Protein profiles across four layers of healthy human abdominal skin

Healthy abdominal skin discarded after plastic surgery was separated into layers. The stratum corneum was curetted first, then the rest of the epidermis (granular, spinous and basal layers), and punch biopsies were split into dermis and subcutis. Each layer was measured by label-free data-independent acquisition proteomics, so each protein's level can be compared across the depth of the skin.

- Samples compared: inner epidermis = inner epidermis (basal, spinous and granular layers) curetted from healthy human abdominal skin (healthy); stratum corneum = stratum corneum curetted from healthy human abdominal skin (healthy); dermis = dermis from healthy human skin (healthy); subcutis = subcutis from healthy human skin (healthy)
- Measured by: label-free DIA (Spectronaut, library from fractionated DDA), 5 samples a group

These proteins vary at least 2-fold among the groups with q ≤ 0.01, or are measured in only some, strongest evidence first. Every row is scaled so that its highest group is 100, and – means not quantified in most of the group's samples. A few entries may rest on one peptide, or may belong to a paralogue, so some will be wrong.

gene_name	protein	inner epidermis	stratum corneum	dermis	subcutis
KRT1	Keratin, type II cytoskeletal 1	20	100	<1	<1
OGN	Mimecan	2	<1	100	56
KRT6A	Keratin, type II cytoskeletal 6A	2	100	5	10
DSP	Desmoplakin	100	38	3	2
APOC4-APOC2	Apolipoprotein C-II	<1	100	5	4
POSTN	Periostin	100	2	35	10
JUP	Junction plakoglobin	100	61	3	4
KRT5	Keratin, type II cytoskeletal 5	64	100	3	2
KRT13	Keratin, type I cytoskeletal 13	100	31	2	3
CTSG	Cathepsin G	7	2	100	46
CLEC3B	Tetranectin	6	6	100	72
A2M	Alpha-2-macroglobulin	4	100	21	70
S100A8	Protein S100-A8	4	100	2	2
ARHGAP1	Rho GTPase-activating protein 1	30	6	100	76
KRT14	Keratin, type I cytoskeletal 14	100	47	8	6
HSPA5	Endoplasmic reticulum chaperone BiP	52	100	8	20
DPYSL2	Dihydropyrimidinase-related protein 2	46	8	75	100
F13A1	Coagulation factor XIII A chain	100	7	25	49
APRT	Adenine phosphoribosyltransferase	100	73	13	16
CAPN1	Calpain-1 catalytic subunit	84	100	21	9
FHL1	Four and a half LIM domains protein 1	9	8	39	100
APOC3	Apolipoprotein C-III	7	100	54	74
H1-5	Histone H1.5	78	100	5	14
APOH	Beta-2-glycoprotein 1	5	12	100	49
SERPINB5	Serpin B5	100	6	11	8
TPSB2/TPSAB1	Tryptase beta-2	32	6	100	36
TPM1	Tropomyosin alpha-1 chain	12	17	100	75
GPNMB	Transmembrane glycoprotein NMB	100	81	22	7
CALM1/CALM2/CALM3	Calmodulin-1	6	69	100	54
CYB5R3	NADH-cytochrome b5 reductase 3	27	13	22	100
EZR	Ezrin	100	36	14	10
SFN	14-3-3 protein sigma	100	78	26	9
ANXA6	Annexin A6	12	5	94	100
YWHAE	14-3-3 protein epsilon	100	53	8	25
CD59	CD59 glycoprotein	38	16	100	76
NUDT5	ADP-sugar pyrophosphatase	31	100	12	16
S100A10	Protein S100-A10	8	5	100	64
LGALS1	Galectin-1	25	11	100	52
CBR1	Carbonyl reductase [NADPH] 1	100	10	18	27
RSU1	Ras suppressor protein 1	19	16	35	100
H3C1	Histone H3.1	70	100	28	10
GAPDH	Glyceraldehyde-3-phosphate dehydrogenase	90	100	13	28
C3	Complement C3	12	100	20	97
SSC5D	Soluble scavenger receptor cysteine-rich domain-containing protein SSC5D	100	61	20	9
COL6A1	Collagen alpha-1(VI) chain	64	8	19	100
ALB	Albumin	10	42	100	84
ANXA7	Annexin A7	100	61	19	16
C9	Complement component C9	20	15	100	92
HSPB1	Heat shock protein beta-1	100	18	18	15
NPM1	Nucleophosmin	100	80	18	36
PEPD	Xaa-Pro dipeptidase	16	36	100	92
ALDH3A2	Aldehyde dehydrogenase family 3 member A2	100	48	23	18
GLO1	Lactoylglutathione lyase	32	17	100	29
AHSG	Alpha-2-HS-glycoprotein	9	79	100	84
RPL34	Large ribosomal subunit protein eL34	100	20	14	16
SPTAN1	Spectrin alpha chain, non-erythrocytic 1	100	14	67	64
RPL18	Large ribosomal subunit protein eL18	100	64	15	27
CTNNA1	Catenin alpha-1	100	15	21	22
CSRP1	Cysteine and glycine-rich protein 1	13	11	15	100
SERPIND1	Heparin cofactor 2	12	22	72	100
ALDH2	Aldehyde dehydrogenase, mitochondrial	100	12	19	39
RPL7	Large ribosomal subunit protein uL30	100	65	16	25
SERPINC1	Antithrombin-III	15	58	100	57
RPS6	Small ribosomal subunit protein eS6	100	62	15	27
CCT7	T-complex protein 1 subunit eta	100	59	17	20
PPL	Periplakin	100	17	24	45
ANXA13	Annexin A13	7	16	91	100
EEF1A1	Elongation factor 1-alpha 1	100	64	15	49
HNRNPH1	Heterogeneous nuclear ribonucleoprotein H	100	79	26	19
SERPINF2	Alpha-2-antiplasmin	16	81	100	67
GM2A	Ganglioside GM2 activator	45	100	20	10
EEF1G	Elongation factor 1-gamma	100	22	34	24
PRDX6	Peroxiredoxin-6	19	43	100	90
RNH1	Ribonuclease inhibitor	100	43	18	28
SH3BGRL3	SH3 domain-binding glutamic acid-rich-like protein 3	51	100	15	29
PLEC	Plectin	100	76	16	33
ACTR3	Actin-related protein 3	100	64	21	18
YWHAG	14-3-3 protein gamma	20	64	55	100
ACTA2	Actin, aortic smooth muscle	69	100	12	24
NME2	Nucleoside diphosphate kinase B	100	46	24	21
SERPINF1	Pigment epithelium-derived factor	14	16	24	100
TMEM43	Transmembrane protein 43	85	100	23	31
TLN1	Talin-1	22	25	100	59
YWHAQ	14-3-3 protein theta	19	49	100	57
CAST	Calpastatin	100	27	28	17
DDX3X	ATP-dependent RNA helicase DDX3X	100	34	78	24
GC	Vitamin D-binding protein	17	74	92	100
PSMB1	Proteasome subunit beta type-1	62	100	12	29
PSMA6	Proteasome subunit alpha type-6	30	100	19	26
F2	Prothrombin	16	41	100	31
PRDX2	Peroxiredoxin-2	27	100	19	15
PSMA7	Proteasome subunit alpha type-7	44	100	22	32
LAMP1	Lysosome-associated membrane glycoprotein 1	41	100	23	24
APOA1	Apolipoprotein A-I	11	63	45	100
PSMA5	Proteasome subunit alpha type-5	25	100	20	22
AHNAK	Neuroblast differentiation-associated protein AHNAK	94	100	12	12
HSP90AA1	Heat shock protein HSP 90-alpha	100	58	16	48
C4B	Complement C4-B	16	100	65	73
S100A4	Protein S100-A4	17	22	100	36
LMNA	Prelamin-A/C	100	67	20	19
PDLIM1	PDZ and LIM domain protein 1	96	26	100	46
H1-0	Histone H1.0	100	15	63	98
HNRNPC	Heterogeneous nuclear ribonucleoproteins C1/C2	15	33	100	87
RAB21	Ras-related protein Rab-21	42	19	100	87
VTN	Vitronectin	15	27	100	38
DSTN	Destrin	100	45	28	37
LCP1	Plastin-2	43	100	60	18
SCARB2	Lysosome membrane protein 2	22	45	100	17
RPL27A	Large ribosomal subunit protein uL15	100	60	48	20
CMPK1	UMP-CMP kinase	33	20	36	100
RAN	GTP-binding nuclear protein Ran	41	100	26	33
TKFC	Triokinase/FMN cyclase	100	29	92	93
S100A6	Protein S100-A6	21	68	82	100
PGAM1	Phosphoglycerate mutase 1	47	23	100	55
PLG	Plasminogen	16	100	49	82
HSPA1A/HSPA1B	Heat shock 70 kDa protein 1A	100	33	16	71
HEXB	Beta-hexosaminidase subunit beta	19	94	100	60
AKR1A1	Aldo-keto reductase family 1 member A1	100	31	69	52
ITIH2	Inter-alpha-trypsin inhibitor heavy chain H2	17	76	100	64
LDHB	L-lactate dehydrogenase B chain	88	100	21	82
SARS1	Serine--tRNA ligase, cytoplasmic	100	27	28	60
CCT2	T-complex protein 1 subunit beta	100	22	29	33
RPS13	Small ribosomal subunit protein uS15	100	38	24	22
PDCD6IP	Programmed cell death 6-interacting protein	97	37	100	32
LGALS3	Galectin-3	100	32	100	26
RPS9	Small ribosomal subunit protein uS4	100	54	26	26
SYNCRIP	Heterogeneous nuclear ribonucleoprotein Q	100	76	27	31
MVP	Major vault protein	77	28	100	82
CCT8	T-complex protein 1 subunit theta	100	44	55	33
CAPZB	F-actin-capping protein subunit beta	100	64	46	29
SH3BGRL	Adapter SH3BGRL	100	27	31	53
CRIP2	Cysteine-rich protein 2	74	100	45	27
FABP5	Fatty acid-binding protein 5	100	39	25	44
ANXA11	Annexin A11	48	100	33	67
G6PD	Glucose-6-phosphate 1-dehydrogenase	31	76	100	35
ESD	S-formylglutathione hydrolase	40	39	59	100
PGRMC2	Membrane-associated progesterone receptor component 2	92	39	100	60
GLOD4	Glyoxalase domain-containing protein 4	100	42	32	62
CSTB	Cystatin-B	100	62	31	34
TRIM25	E3 ubiquitin/ISG15 ligase TRIM25	93	28	100	49
SLC25A4	ADP/ATP translocase 1	100	81	36	68
TYMP	Thymidine phosphorylase	72	37	100	62
FSCN1	Fascin	78	38	100	90
NIBAN2	Protein Niban 2	100	32	86	69
NPEPPS	Puromycin-sensitive aminopeptidase	100	75	34	40
EEF1B2	Elongation factor 1-beta	91	35	100	96
XRCC6	X-ray repair cross-complementing protein 6	100	49	37	37
RAD23A	UV excision repair protein RAD23 homolog A	100	87	36	64
RPL26	Large ribosomal subunit protein uL24	100	35	48	46
VCP	Transitional endoplasmic reticulum ATPase	68	100	39	50
RAC1	Ras-related C3 botulinum toxin substrate 1	100	38	42	42
SLC25A6	ADP/ATP translocase 3	39	43	100	84
PEDS1-UBE2V1	HCG2044781	100	83	58	40
B2M	Beta-2-microglobulin	100	41	93	94
RPS12	Small ribosomal subunit protein eS12	88	43	100	41
COPB2	Coatomer subunit beta'	64	100	42	67
RAB1A	Ras-related protein Rab-1A	74	42	100	72
CAND1	Cullin-associated NEDD8-dissociated protein 1	100	43	53	75
GNB1	Guanine nucleotide-binding protein G(I)/G(S)/G(T) subunit beta-1	44	48	100	85
RPL10	Large ribosomal subunit protein uL16	98	72	100	44
EEF2	Elongation factor 2	100	98	49	68
OLA1	Obg-like ATPase 1	100	47	83	94

Desmoplakin and junction plakoglobin, the desmosome proteins that hold keratinocytes together, peak in the inner epidermis along with the basal keratin KRT14. KRT1 and S100A8 peak in the stratum corneum. So does the basal keratin KRT5, which suggests the curetted stratum corneum sample also carries some living epidermis. The mast cell proteases tryptase and cathepsin G and the proteoglycan mimecan are highest in the dermis. Several plasma proteins, such as complement C9 and beta-2-glycoprotein 1, appear at high levels outside the epidermis and partly reflect blood in the tissue, and curettage of the inner epidermis may carry over some papillary dermis.